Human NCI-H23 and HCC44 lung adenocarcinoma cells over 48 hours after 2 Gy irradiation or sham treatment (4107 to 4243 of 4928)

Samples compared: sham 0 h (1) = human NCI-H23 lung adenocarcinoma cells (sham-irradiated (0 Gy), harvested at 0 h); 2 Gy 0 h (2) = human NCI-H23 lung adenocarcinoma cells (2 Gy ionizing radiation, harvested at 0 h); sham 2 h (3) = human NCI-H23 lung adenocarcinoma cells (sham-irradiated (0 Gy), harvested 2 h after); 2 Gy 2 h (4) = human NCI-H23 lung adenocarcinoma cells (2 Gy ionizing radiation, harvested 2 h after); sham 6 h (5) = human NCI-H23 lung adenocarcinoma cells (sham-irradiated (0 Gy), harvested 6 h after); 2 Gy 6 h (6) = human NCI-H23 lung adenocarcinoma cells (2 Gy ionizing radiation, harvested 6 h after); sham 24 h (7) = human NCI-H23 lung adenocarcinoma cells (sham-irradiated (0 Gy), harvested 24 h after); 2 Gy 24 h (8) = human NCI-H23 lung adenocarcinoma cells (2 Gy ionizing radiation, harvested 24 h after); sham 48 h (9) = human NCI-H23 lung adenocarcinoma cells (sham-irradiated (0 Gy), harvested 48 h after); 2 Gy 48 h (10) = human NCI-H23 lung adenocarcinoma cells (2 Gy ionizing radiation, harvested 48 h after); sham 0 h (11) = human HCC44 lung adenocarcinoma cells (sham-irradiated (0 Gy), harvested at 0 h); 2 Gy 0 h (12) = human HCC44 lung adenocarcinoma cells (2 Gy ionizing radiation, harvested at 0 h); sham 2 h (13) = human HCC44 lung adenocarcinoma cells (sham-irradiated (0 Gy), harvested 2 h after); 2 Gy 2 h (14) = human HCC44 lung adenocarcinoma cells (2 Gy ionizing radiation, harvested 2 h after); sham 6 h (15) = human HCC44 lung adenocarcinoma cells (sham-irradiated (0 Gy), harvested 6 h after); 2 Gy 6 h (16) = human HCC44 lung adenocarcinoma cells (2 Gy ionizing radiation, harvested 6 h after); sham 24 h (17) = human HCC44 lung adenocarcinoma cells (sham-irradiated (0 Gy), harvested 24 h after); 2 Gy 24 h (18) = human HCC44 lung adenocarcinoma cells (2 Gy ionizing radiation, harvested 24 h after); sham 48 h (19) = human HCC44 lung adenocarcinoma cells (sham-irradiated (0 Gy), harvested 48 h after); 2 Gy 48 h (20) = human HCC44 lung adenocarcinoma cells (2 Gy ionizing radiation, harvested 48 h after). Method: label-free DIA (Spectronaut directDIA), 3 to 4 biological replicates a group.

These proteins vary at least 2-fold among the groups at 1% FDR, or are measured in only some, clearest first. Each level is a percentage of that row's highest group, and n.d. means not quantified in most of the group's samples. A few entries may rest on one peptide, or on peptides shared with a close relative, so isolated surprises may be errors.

Gene	Protein id	Protein name	sham 0 h (1)	2 Gy 0 h (2)	sham 2 h (3)	2 Gy 2 h (4)	sham 6 h (5)	2 Gy 6 h (6)	sham 24 h (7)	2 Gy 24 h (8)	sham 48 h (9)	2 Gy 48 h (10)	sham 0 h (11)	2 Gy 0 h (12)	sham 2 h (13)	2 Gy 2 h (14)	sham 6 h (15)	2 Gy 6 h (16)	sham 24 h (17)	2 Gy 24 h (18)	sham 48 h (19)	2 Gy 48 h (20)
RBM15	Q96T37	RNA-binding protein 15	100	57	43	44	65	49	67	45	40	30	49	51	28	33	38	30	30	47	29	34
RPL9	P32969	Large ribosomal subunit protein uL6	57	50	61	65	69	54	57	55	55	49	93	92	100	89	81	93	72	72	60	71
TRA2A	Q13595	Transformer-2 protein homolog alpha	100	56	34	39	51	33	47	31	26	23	25	39	26	27	27	21	23	41	24	24
SNX15	Q9NRS6	Sorting nexin-15	62	74	94	58	68	75	95	93	78	100	69	68	44	71	46	45	48	41	52	28
TSKU	Q8WUA8	Tsukushi	53	56	47	64	44	56	50	54	36	35	87	59	100	81	78	85	83	91	69	77
PRPS2	P11908	Ribose-phosphate pyrophosphokinase 2	43	42	54	61	51	59	60	68	75	68	73	80	100	74	77	85	84	62	78	64
MEA1	A0A2R8Y7W8	Male-enhanced antigen 1	61	69	95	80	58	100	84	68	70	81	43	24	24	27	34	27	28	n.d.	30	32
HEBP1	Q9NRV9	Heme-binding protein 1	93	100	99	98	99	98	90	97	98	94	94	99	71	83	85	64	77	61	62	47
RPL22	P35268	Large ribosomal subunit protein eL22	54	41	59	60	62	48	51	52	39	37	79	100	86	67	68	70	60	57	54	61
CCDC85B	Q15834	Coiled-coil domain-containing protein 85B	27	n.d.	30	48	n.d.	43	33	45	32	32	n.d.	n.d.	53	26	48	72	100	88	68	75
SENP2	Q9HC62	Sentrin-specific protease 2	63	44	92	95	50	42	42	79	53	63	100	99	85	91	91	90	84	97	77	86
BECN1	Q14457	Beclin-1	67	75	80	67	67	77	78	78	94	100	49	45	56	58	56	58	66	66	64	65
CHMP1B	Q7LBR1	Charged multivesicular body protein 1b	50	57	57	54	55	50	49	49	68	74	63	68	63	69	72	71	77	68	100	90
ARL3	P36405	ADP-ribosylation factor-like protein 3	61	60	78	77	67	86	88	88	100	100	56	52	47	46	63	50	61	48	58	48
ZNF207	O43670	BUB3-interacting and GLEBS motif-containing protein ZNF207	72	68	53	60	60	58	52	54	42	40	92	74	93	92	88	100	76	92	65	73
EPPK1	P58107	Epiplakin	52	59	62	72	65	65	68	87	100	79	39	36	46	41	31	56	37	33	35	38
POMGNT1	Q8WZA1	Protein O-linked-mannose beta-1,2-N-acetylglucosaminyltransferase 1	100	93	58	72	92	69	68	71	91	72	60	60	53	58	51	56	45	55	46	62
DAZAP1	Q96EP5	DAZ-associated protein 1	93	76	72	57	77	56	59	49	48	42	89	86	88	92	100	86	68	93	78	73
MAPRE3	Q9UPY8	Microtubule-associated protein RP/EB family member 3	65	40	53	49	43	62	63	56	84	78	55	48	97	60	78	77	100	83	94	78
KIF21A	Q7Z4S6	Kinesin-like protein KIF21A	78	70	90	95	81	92	92	100	91	91	52	51	70	59	49	57	69	56	58	62
PSMB6	P28072	Proteasome subunit beta type-6	47	50	75	61	54	81	71	78	82	100	36	37	41	47	44	43	64	37	50	32
COX5B	P10606	Cytochrome c oxidase subunit 5B, mitochondrial	87	100	78	68	84	65	60	57	37	40	74	75	57	78	74	68	71	77	79	77
RAB3A	P20336	Ras-related protein Rab-3A	41	35	49	60	32	52	77	83	98	100	n.d.	24	36	33	n.d.	n.d.	53	30	50	68
FBL	P22087	rRNA 2'-O-methyltransferase fibrillarin	100	47	52	60	55	47	51	47	34	29	56	67	51	51	55	56	46	56	33	42
DZIP3	Q86Y13	E3 ubiquitin-protein ligase DZIP3	50	44	38	47	38	42	53	62	63	100	46	42	41	36	32	44	27	32	39	38
PLEKHM1	Q9Y4G2	Pleckstrin homology domain-containing family M member 1	50	65	23	45	44	36	56	46	49	60	75	75	90	99	90	100	88	80	70	99
PTGES3	Q15185	Prostaglandin E synthase 3	58	64	82	76	64	78	95	92	100	93	40	37	62	53	55	58	78	52	62	48
SUCO	Q9UBS9	SUN domain-containing ossification factor	57	61	54	61	61	56	42	47	62	48	88	100	77	77	82	80	65	56	70	79
APOBEC3B	Q9UH17	DNA dC->dU-editing enzyme APOBEC-3B	100	68	42	44	63	41	59	41	48	33	34	64	31	39	39	27	31	55	27	42
PABPC4	Q13310	Polyadenylate-binding protein 4	66	57	61	72	68	57	57	56	49	57	94	93	100	100	91	90	81	86	71	73
WDR13	Q9H1Z4	WD repeat-containing protein 13	66	63	72	68	67	73	70	84	93	100	52	49	60	51	51	56	64	51	53	46
GALK2	H0YLL8	Galactokinase 2	61	30	35	58	22	57	41	59	43	77	59	64	62	25	83	79	100	63	96	68
CAMK1D	Q8IU85	Calcium/calmodulin-dependent protein kinase type 1D	31	69	86	91	67	94	59	98	100	62	37	40	38	38	32	44	52	n.d.	66	27
MED26	O95402	Mediator of RNA polymerase II transcription subunit 26	85	62	76	47	59	50	49	36	44	38	87	87	68	76	94	87	74	91	100	70
CTU1	Q7Z7A3	Cytoplasmic tRNA 2-thiolation protein 1	56	51	64	59	71	79	65	98	100	82	36	34	47	46	35	40	48	38	36	33
D2HGDH	Q8N465	D-2-hydroxyglutarate dehydrogenase, mitochondrial	52	48	42	42	48	45	41	42	53	57	51	56	49	44	43	48	52	56	78	100
TASP1	Q9H6P5	Threonine aspartase 1	57	47	46	27	35	40	36	28	30	46	75	100	67	72	72	73	60	82	80	50
THRAP3	Q9Y2W1	Thyroid hormone receptor-associated protein 3	100	66	81	65	74	78	90	80	81	65	43	47	43	48	50	44	59	77	59	53
KLHL5	Q96PQ7	Kelch-like protein 5	72	73	90	76	82	72	83	99	100	80	39	32	83	76	55	75	70	61	61	64
MROH1	Q8NDA8	Maestro heat-like repeat-containing protein family member 1	37	50	45	60	50	52	74	71	91	67	86	80	96	85	100	93	79	82	96	87
DDX3X	O00571	ATP-dependent RNA helicase DDX3X	64	54	59	71	70	54	55	53	43	43	88	100	86	74	76	82	61	69	46	52
NUDT5	Q9UKK9	ADP-sugar pyrophosphatase	42	54	66	55	48	70	62	71	75	100	34	31	31	44	42	36	44	32	51	38
C12orf57	Q99622	Protein C10	64	74	87	70	65	73	100	80	88	94	38	52	36	43	49	34	37	40	62	40
PHACTR4	Q8IZ21	Phosphatase and actin regulator 4	69	88	80	71	75	78	80	79	74	89	45	51	53	56	55	49	83	74	100	93
ARG1	P05089	Arginase-1	n.d.	n.d.	18	n.d.	24	n.d.	n.d.	13	21	17	24	100	30	23	27	32	20	34	26	n.d.
FBXL20	J3KTA1	F-box and leucine rich repeat protein 20	55	56	39	54	52	59	52	59	78	66	73	69	69	67	62	79	71	78	84	100
E5RI56	E5RI56	S-phase kinase-associated protein 1	77	67	100	60	59	76	79	68	71	72	35	30	45	44	38	44	62	51	58	54
SNRNP40	Q96DI7	U5 small nuclear ribonucleoprotein 40 kDa protein	100	53	54	54	57	52	67	59	53	45	38	48	34	38	45	40	38	51	36	36
PLXNB2	O15031	Plexin-B2	49	59	45	45	53	49	51	53	58	48	62	70	51	60	66	64	75	82	98	100
RUNDC1	Q96C34	RUN domain-containing protein 1	60	53	44	54	37	40	51	37	41	42	100	92	57	46	50	41	36	50	37	44
BCKDHA	P12694	2-oxoisovalerate dehydrogenase subunit alpha, mitochondrial	63	59	41	52	58	46	50	53	67	52	67	62	63	62	59	61	67	81	84	100
SSRP1	Q08945	FACT complex subunit SSRP1	100	67	87	94	85	80	91	78	70	75	69	72	77	86	79	60	70	55	35	23
BRIP1	Q9BX63	Fanconi anemia group J protein	36	42	54	51	47	48	45	52	36	39	66	55	100	73	74	93	79	69	69	74
SFT2D3	Q587I9	Vesicle transport protein SFT2C	47	62	49	47	48	49	51	43	51	41	82	52	76	80	78	77	81	78	100	82
CYSTM1	Q9H1C7	Cysteine-rich and transmembrane domain-containing protein 1	62	100	85	62	80	85	81	70	84	91	44	48	36	42	31	40	51	51	78	65
ROCK1	Q13464	Rho-associated protein kinase 1	63	70	64	71	84	73	73	83	100	89	49	52	46	54	53	52	58	58	62	56
PWWP2B	Q6NUJ5	PWWP domain-containing protein 2B	n.d.	n.d.	n.d.	n.d.	n.d.	n.d.	48	28	n.d.	n.d.	n.d.	n.d.	71	89	89	78	84	98	91	100
ACTR1B	P42025	Beta-centractin	34	53	61	52	45	57	69	81	98	100	29	38	47	41	28	38	58	29	45	44
PSMA6	P60900	Proteasome subunit alpha type-6	48	50	81	65	55	84	76	84	83	100	37	38	43	46	46	42	67	39	50	35
SUPT5H	O00267	Transcription elongation factor SPT5	100	57	80	64	65	84	87	79	62	75	54	51	65	53	56	55	71	52	47	37
WDR35	Q9P2L0	WD repeat-containing protein 35	86	80	77	82	77	82	90	100	85	85	67	47	67	67	58	65	69	62	69	73
PFKFB2	O60825	6-phosphofructo-2-kinase/fructose-2,6-bisphosphatase 2	42	37	47	42	37	39	29	58	64	68	89	88	91	57	93	89	100	77	57	82
PSMD9	O00233	26S proteasome non-ATPase regulatory subunit 9	60	58	82	66	59	84	84	84	88	100	39	42	37	47	55	45	75	43	69	42
KBTBD4	Q9NVX7	Kelch repeat and BTB domain-containing protein 4	51	56	69	94	68	80	65	100	89	95	n.d.	n.d.	44	n.d.	23	n.d.	82	80	n.d.	51
TUBA1C	Q9BQE3	Tubulin alpha-1C chain	57	49	82	60	60	67	83	87	94	100	38	43	50	39	41	38	52	35	55	32
ZCCHC17	Q9NP64	Zinc finger CCHC domain-containing protein 17	49	36	49	68	62	50	64	60	51	45	62	56	93	75	87	96	86	89	71	100
LRWD1	Q9UFC0	Leucine-rich repeat and WD repeat-containing protein 1	100	83	66	70	70	67	75	73	74	67	71	55	64	62	64	71	47	64	44	47
TOMM22	Q9NS69	Mitochondrial import receptor subunit TOM22 homolog	93	88	69	76	79	69	53	54	41	52	100	99	81	89	92	94	65	75	84	77
CGAS	Q8N884	Cyclic GMP-AMP synthase	100	70	63	77	85	75	55	56	50	47	72	86	75	60	69	78	36	48	27	35
MEX3D	Q86XN8	RNA-binding protein MEX3D	88	88	100	64	72	90	73	83	73	83	46	51	47	45	44	38	40	37	40	36
FAU	P62861	Ubiquitin-like FUBI-ribosomal protein eS30 fusion protein	57	53	73	65	54	59	52	53	44	51	83	80	90	88	86	100	87	75	80	87
CYP4F22	Q6NT55	Ultra-long-chain fatty acid omega-hydroxylase	66	61	39	72	75	63	63	92	100	92	n.d.	n.d.	n.d.	n.d.	n.d.	n.d.	n.d.	n.d.	n.d.	n.d.
RREB1	Q92766	Ras-responsive element-binding protein 1	65	49	37	35	46	38	47	33	42	30	100	70	61	68	73	65	59	71	65	75
BCL2L1	Q07817	Bcl-2-like protein 1	52	66	56	45	57	52	49	44	41	44	83	84	60	72	80	73	87	87	100	92
SCRN1	Q12765	Secernin-1	54	56	71	79	62	83	87	89	100	94	50	43	50	44	45	49	74	40	63	49
SLC25A38	Q96DW6	Mitochondrial glycine transporter	77	63	27	74	62	52	35	47	34	30	79	100	80	77	81	59	41	71	36	54
RPL5	P46777	Large ribosomal subunit protein uL18	54	50	56	59	59	52	58	65	54	61	85	100	96	73	81	94	67	72	67	71
TTK	P33981	Dual specificity protein kinase TTK	59	65	68	78	78	84	76	100	61	70	54	54	67	69	55	77	56	56	49	55
DNPH1	O43598	5-hydroxymethyl-dUMP N-hydrolase	44	56	70	68	52	81	70	87	96	100	44	38	32	38	34	36	52	25	54	41
MTMR14	Q8NCE2	Phosphatidylinositol-3,5-bisphosphate 3-phosphatase MTMR14	63	68	83	82	68	77	83	86	80	100	31	60	57	44	33	34	37	41	37	35
GABARAPL1	Q9H0R8	Gamma-aminobutyric acid receptor-associated protein-like 1	56	71	73	65	56	49	92	58	100	75	n.d.	n.d.	n.d.	n.d.	n.d.	n.d.	n.d.	n.d.	n.d.	n.d.
DEPDC1	Q5TB30	DEP domain-containing protein 1A	47	42	69	66	58	55	68	100	72	69	n.d.	n.d.	53	40	n.d.	59	38	59	30	39
GNAI3	P08754	Guanine nucleotide-binding protein G(i) subunit alpha-3	89	96	76	81	100	96	82	84	69	65	63	66	48	57	56	54	58	62	57	63
OSBPL2	Q9H1P3	Oxysterol-binding protein-related protein 2	67	67	77	81	78	78	77	80	100	89	46	56	73	70	59	59	80	71	78	77
CDC45	O75419	Cell division control protein 45 homolog	69	65	97	85	81	93	93	100	78	79	31	39	85	54	36	52	71	41	51	53
SLC25A11	Q02978	Mitochondrial 2-oxoglutarate/malate carrier protein	100	88	65	73	86	72	63	63	60	56	63	60	53	60	50	55	47	53	47	53
PCBD1	P61457	Pterin-4-alpha-carbinolamine dehydratase	58	62	100	63	71	64	68	69	64	86	34	43	36	39	38	39	33	29	40	25
WDCP	Q9H6R7	WD repeat and coiled-coil-containing protein	49	47	72	76	47	75	71	75	99	100	46	n.d.	39	47	38	34	48	51	44	37
CMIP	Q8IY22	C-Maf-inducing protein	65	71	75	84	77	84	75	90	94	100	62	64	69	68	71	72	52	51	46	51
NSD3	Q9BZ95	Histone-lysine N-methyltransferase NSD3	100	62	53	54	51	50	53	44	33	26	95	64	76	65	76	68	50	80	31	39
THAP3	Q8WTV1	THAP domain-containing protein 3	48	50	61	56	65	57	57	38	27	n.d.	70	n.d.	63	55	51	87	82	89	100	70
THOP1	P52888	Thimet oligopeptidase	58	55	80	82	60	85	87	100	87	96	45	40	46	44	40	50	78	43	58	41
CXXC5	Q7LFL8	CXXC-type zinc finger protein 5	n.d.	n.d.	n.d.	n.d.	n.d.	n.d.	n.d.	n.d.	n.d.	n.d.	49	62	51	44	54	47	74	95	100	61
NIPA1	Q7RTP0	Magnesium transporter NIPA1	79	88	72	66	72	76	78	84	100	89	56	44	56	55	51	58	57	62	62	60
KLF5	Q13887	Krueppel-like factor 5	n.d.	n.d.	27	n.d.	n.d.	n.d.	n.d.	n.d.	n.d.	n.d.	49	83	85	95	58	100	71	81	52	63
DNAJB4	Q9UDY4	DnaJ homolog subfamily B member 4	39	46	57	54	46	50	53	54	66	79	68	62	100	73	65	84	96	74	77	67
MRPL24	Q96A35	Large ribosomal subunit protein uL24m	81	75	59	73	79	62	57	59	58	48	99	96	83	75	78	74	73	90	75	100
ETS1	P14921	Protein C-ets-1	78	83	86	100	94	80	62	63	64	79	54	57	82	67	79	71	43	48	42	53
CPTP	Q5TA50	Ceramide-1-phosphate transfer protein	66	71	85	94	54	53	75	100	93	64	32	n.d.	29	82	68	45	57	78	n.d.	30
MTBP	Q96DY7	Mdm2-binding protein	78	79	69	85	87	74	81	70	50	100	55	53	37	50	43	46	46	48	44	39
ZDHHC20	Q5W0Z9	Palmitoyltransferase ZDHHC20	54	67	54	56	64	56	55	49	49	53	83	90	62	72	88	83	83	92	100	90
RPA1	P27694	Replication protein A 70 kDa DNA-binding subunit	68	60	94	88	77	88	94	96	93	100	50	52	81	75	69	77	66	61	54	43
KRI1	Q8N9T8	Protein KRI1 homolog	100	90	84	87	85	70	71	80	69	54	44	46	38	43	44	38	39	60	39	34
TTC39C	Q8N584	Tetratricopeptide repeat protein 39C	34	37	38	46	31	50	55	66	59	48	49	34	49	43	44	44	100	65	66	79
GNB1	P62873	Guanine nucleotide-binding protein G(I)/G(S)/G(T) subunit beta-1	54	56	49	52	54	60	53	52	61	52	94	99	70	70	80	84	89	91	95	100
NEMP1	O14524	Nuclear envelope integral membrane protein 1	100	94	71	68	86	77	85	85	96	73	59	49	46	58	47	52	50	64	67	80
RIC8B	Q9NVN3	Chaperone Ric-8B	46	26	60	40	40	66	53	72	96	100	n.d.	n.d.	n.d.	29	n.d.	n.d.	n.d.	n.d.	n.d.	n.d.
NUP160	Q12769	Nuclear pore complex protein Nup160	100	80	82	87	79	75	81	77	72	67	62	76	55	57	72	59	52	75	41	47
ALS2CL	Q60I27	ALS2 C-terminal-like protein	33	62	n.d.	12	n.d.	n.d.	9	63	51	100	21	19	17	17	18	25	32	31	28	n.d.
SLC35F6	Q8N357	Solute carrier family 35 member F6	72	78	59	70	68	66	57	59	51	48	100	83	92	86	89	92	89	95	84	93
BBS7	Q8IWZ6	BBSome complex member BBS7	56	48	77	70	55	74	75	83	78	100	n.d.	n.d.	n.d.	37	n.d.	n.d.	n.d.	n.d.	n.d.	n.d.
RFX5	P48382	DNA-binding protein RFX5	55	41	67	31	29	41	53	43	53	46	62	48	52	57	57	60	65	77	100	79
KIAA0930	Q6ICG6	Uncharacterized protein KIAA0930	49	51	45	53	46	44	41	47	52	68	100	73	84	78	85	77	92	82	67	75
NFX1	Q12986	Transcriptional repressor NF-X1	43	47	44	60	46	53	62	59	49	56	80	90	92	73	85	100	72	74	57	70
POLR3B	Q9NW08	DNA-directed RNA polymerase III subunit RPC2	62	58	73	87	76	86	87	94	100	93	45	50	58	51	51	48	55	43	44	42
BOK	Q9UMX3	Bcl-2-related ovarian killer protein	92	90	74	75	81	86	83	83	100	85	55	42	51	63	58	49	56	57	59	85
IER3IP1	Q9Y5U9	Immediate early response 3-interacting protein 1	63	74	70	56	69	69	59	49	55	54	70	66	77	81	84	76	75	88	100	90
DNAJC30	Q96LL9	DnaJ homolog subfamily C member 30, mitochondrial	96	99	72	80	100	72	49	70	45	60	71	70	57	48	58	58	53	56	43	66
RBIS	Q8N0T1	Ribosomal biogenesis factor	72	77	87	76	71	59	64	49	37	44	69	81	93	100	92	97	85	77	81	66
PTBP2	Q9UKA9	Polypyrimidine tract-binding protein 2	100	69	59	54	66	55	61	47	34	41	48	52	45	48	53	50	42	47	43	39
MRPL19	P49406	Large ribosomal subunit protein bL19m	79	79	55	74	81	67	62	61	54	48	89	89	81	81	75	83	75	83	80	100
ELK1	P19419	ETS domain-containing protein Elk-1	68	76	64	54	63	61	79	72	100	93	57	53	49	54	51	41	45	52	61	60
MAP9	Q49MG5	Microtubule-associated protein 9	34	68	92	73	n.d.	51	67	100	64	74	n.d.	n.d.	n.d.	n.d.	n.d.	n.d.	n.d.	n.d.	n.d.	n.d.
SLC12A9	Q9BXP2	Solute carrier family 12 member 9	72	62	50	60	59	64	51	61	48	53	97	100	85	80	76	89	73	82	86	87
DCAF6	Q58WW2	DDB1- and CUL4-associated factor 6	45	49	66	43	43	48	51	69	81	100	n.d.	n.d.	32	34	27	n.d.	56	36	24	38
R3HCC1L	Q7Z5L2	Coiled-coil domain-containing protein R3HCC1L	66	72	96	72	88	93	77	96	83	100	27	43	65	52	54	36	55	50	49	24
FKBP10	Q96AY3	Peptidyl-prolyl cis-trans isomerase FKBP10	86	100	86	66	78	78	90	80	89	100	49	51	42	55	54	51	58	54	75	56
EFR3A	Q14156	Protein EFR3 homolog A	68	73	49	68	72	58	55	62	55	50	92	95	83	79	83	86	85	91	92	100
BLVRA	P53004	Biliverdin reductase A	45	42	57	65	52	62	68	80	98	99	67	70	77	65	69	70	100	68	87	73
SNRNP27	Q8WVK2	U4/U6.U5 small nuclear ribonucleoprotein 27 kDa protein	75	63	75	74	81	85	100	81	83	75	40	45	57	67	64	65	50	59	52	48
CYP27B1	O15528	25-hydroxyvitamin D-1 alpha hydroxylase, mitochondrial	100	95	54	80	70	56	46	65	63	80	n.d.	n.d.	n.d.	26	n.d.	n.d.	n.d.	n.d.	n.d.	n.d.
ZNF512	Q96ME7	Zinc finger protein 512	54	43	46	51	38	35	47	55	32	38	72	100	86	56	82	77	84	85	67	85
PPIL2	Q13356	RING-type E3 ubiquitin-protein ligase PPIL2	100	65	69	70	68	63	74	64	43	43	100	90	93	88	84	94	75	86	68	80
RRAS	P10301	Ras-related protein R-Ras	94	100	65	74	96	83	78	86	97	85	59	65	47	53	49	51	47	52	55	63
BORCS7	Q96B45	BLOC-1-related complex subunit 7	60	100	77	66	64	59	74	65	68	81	38	40	42	47	43	37	45	45	62	47
MRPL2	Q5T653	Large ribosomal subunit protein uL2m	79	71	52	72	74	53	56	60	54	48	99	90	88	79	81	92	73	88	77	100
ASXL1	Q8IXJ9	Polycomb group protein ASXL1	64	63	61	64	60	61	53	48	46	39	77	70	77	72	74	75	86	100	97	99